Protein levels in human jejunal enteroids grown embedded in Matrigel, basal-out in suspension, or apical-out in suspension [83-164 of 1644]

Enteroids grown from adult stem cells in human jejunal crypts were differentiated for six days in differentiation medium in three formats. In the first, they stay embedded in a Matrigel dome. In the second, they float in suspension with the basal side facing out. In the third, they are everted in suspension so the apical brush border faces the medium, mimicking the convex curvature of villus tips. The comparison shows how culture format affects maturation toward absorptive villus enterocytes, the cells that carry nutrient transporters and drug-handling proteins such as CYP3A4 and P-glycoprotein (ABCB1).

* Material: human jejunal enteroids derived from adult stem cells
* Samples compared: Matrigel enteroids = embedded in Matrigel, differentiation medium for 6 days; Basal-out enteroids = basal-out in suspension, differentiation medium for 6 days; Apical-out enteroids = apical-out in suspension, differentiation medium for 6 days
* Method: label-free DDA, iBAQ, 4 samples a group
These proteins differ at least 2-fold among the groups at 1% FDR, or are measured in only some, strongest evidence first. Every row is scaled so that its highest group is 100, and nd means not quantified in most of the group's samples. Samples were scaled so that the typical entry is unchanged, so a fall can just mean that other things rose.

symbol	protein	Matrigel enteroids	Basal-out enteroids	Apical-out enteroids
BYSL	Bystin	100	48	5
PADI2	Protein-arginine deiminase type-2	4	28	100
FTO	Alpha-ketoglutarate-dependent dioxygenase FTO	100	28	6
UHRF1	E3 ubiquitin-protein ligase UHRF1	100	45	6
AZGP1	Zinc-alpha-2-glycoprotein	11	100	3
GATM	Glycine amidinotransferase, mitochondrial	22	13	100
CLCA1	Calcium-activated chloride channel regulator 1	2	100	2
GBP2	Guanylate-binding protein 2	6	39	100
MCM7	DNA replication licensing factor MCM7	100	38	5
IMPDH2	Inosine-5'-monophosphate dehydrogenase 2	100	41	11
HAT1	Histone acetyltransferase type B catalytic subunit	100	43	7
CRTAP	Cartilage-associated protein	100	8	5
AHNAK2	Protein AHNAK2	100	5	11
PTPRH	Receptor-type tyrosine-protein phosphatase H	4	52	100
XDH	Xanthine dehydrogenase/oxidase	4	60	100
TRIM14	Tripartite motif-containing protein 14	9	100	93
ALDH1A1	Aldehyde dehydrogenase 1A1	8	34	100
FDFT1	Squalene synthase	100	56	10
SCIN	Scinderin	3	27	100
B4GALT4	Beta-1,4-galactosyltransferase 4	8	100	94
B3GALT5	Beta-1,3-galactosyltransferase 5	8	100	86
TTI1	TELO2-interacting protein 1 homolog	100	37	7
KRT20	Keratin, type I cytoskeletal 20	5	73	100
DDX60	Probable ATP-dependent RNA helicase DDX60	4	88	100
ANGPTL4	Angiopoietin-related protein 4	5	21	100
CBR1	Carbonyl reductase [NADPH] 1	9	25	100
HSD17B11	Estradiol 17-beta-dehydrogenase 11	13	28	100
SMPDL3A	Cyclic GMP-AMP phosphodiesterase SMPDL3A	6	29	100
ARRDC1	Arrestin domain-containing protein 1	6	100	4
PTPRF	Receptor-type tyrosine-protein phosphatase F	9	48	100
EPB41L3	Band 4.1-like protein 3	8	24	100
DUT	Deoxyuridine 5'-triphosphate nucleotidohydrolase, mitochondrial	100	29	9
RBP1	Retinol-binding protein 1	65	9	100
DHRS11	Dehydrogenase/reductase SDR family member 11	9	39	100
TSEN34	tRNA-splicing endonuclease subunit Sen34	100	29	7
DPP4	Dipeptidyl peptidase 4	11	41	100
UGT1A10	UDP-glucuronosyltransferase 1A10	8	66	100
STK17B	Serine/threonine-protein kinase 17B	9	16	100
CRACD	Capping protein-inhibiting regulator of actin dynamics	6	23	100
GBA3	Cytosolic beta-glucosidase	2	11	100
FAR1	Fatty acyl-CoA reductase 1	100	18	6
NT5C3A	Cytosolic 5'-nucleotidase 3A	8	35	100
MYO7B	Unconventional myosin-VIIb	11	64	100
BCL2L15	Bcl-2-like protein 15	8	47	100
TBC1D4	TBC1 domain family member 4	100	52	9
KLK10	Kallikrein-10	38	100	5
CASP10	Caspase-10	9	46	100
SEMA4B	Semaphorin-4B	72	100	9
MCM5	DNA replication licensing factor MCM5	100	52	5
ERN2	Serine/threonine-protein kinase/endoribonuclease IRE2	61	100	8
CYB5R2	NADH-cytochrome b5 reductase 2	100	6	38
AKR1C3	Aldo-keto reductase family 1 member C3	13	77	100
TACSTD2	Tumor-associated calcium signal transducer 2	100	19	8
ACOX2	Peroxisomal acyl-coenzyme A oxidase 2	12	100	89
SYNPO	Synaptopodin	6	20	100
TBC1D2	TBC1 domain family member 2A	9	8	100
REEP6	Receptor expression-enhancing protein 6	11	39	100
CCDC124	Coiled-coil domain-containing protein 124	100	37	9
MTA1	Metastasis-associated protein MTA1	100	86	12
CLDN15	Claudin-15	12	100	90
FLNA	Filamin-A	100	20	62
MKI67	Proliferation marker protein Ki-67	100	47	4
SEMA3B	Semaphorin-3B	7	28	100
RFC5	Replication factor C subunit 5	100	34	11
ACBD5	Acyl-CoA-binding domain-containing protein 5	15	44	100
TSPAN1	Tetraspanin-1	16	100	45
CROT	Peroxisomal carnitine O-octanoyltransferase	10	40	100
SLC25A20	Mitochondrial carnitine/acylcarnitine carrier protein	12	60	100
FADS2	Acyl-CoA 6-desaturase	100	35	6
RFC2	Replication factor C subunit 2	100	43	9
GLS	Glutaminase kidney isoform, mitochondrial	15	15	100
UTP14A	U3 small nucleolar RNA-associated protein 14 homolog A	100	68	13
PLS1	Plastin-1	15	40	100
LPIN3	Phosphatidate phosphatase LPIN3	3	39	100
SCD5	Stearoyl-CoA desaturase 5	100	31	7
HEBP1	Heme-binding protein 1	18	38	100
QSOX1	Sulfhydryl oxidase 1	35	100	12
SRBD1	S1 RNA-binding domain-containing protein 1	100	45	13
SULT1A3/SULT1A4	Sulfotransferase 1A3	11	45	100
EIF2AK4	eIF-2-alpha kinase GCN2	100	8	8
GSDMA	Gasdermin-A	100	42	7
RFC3	Replication factor C subunit 3	100	31	14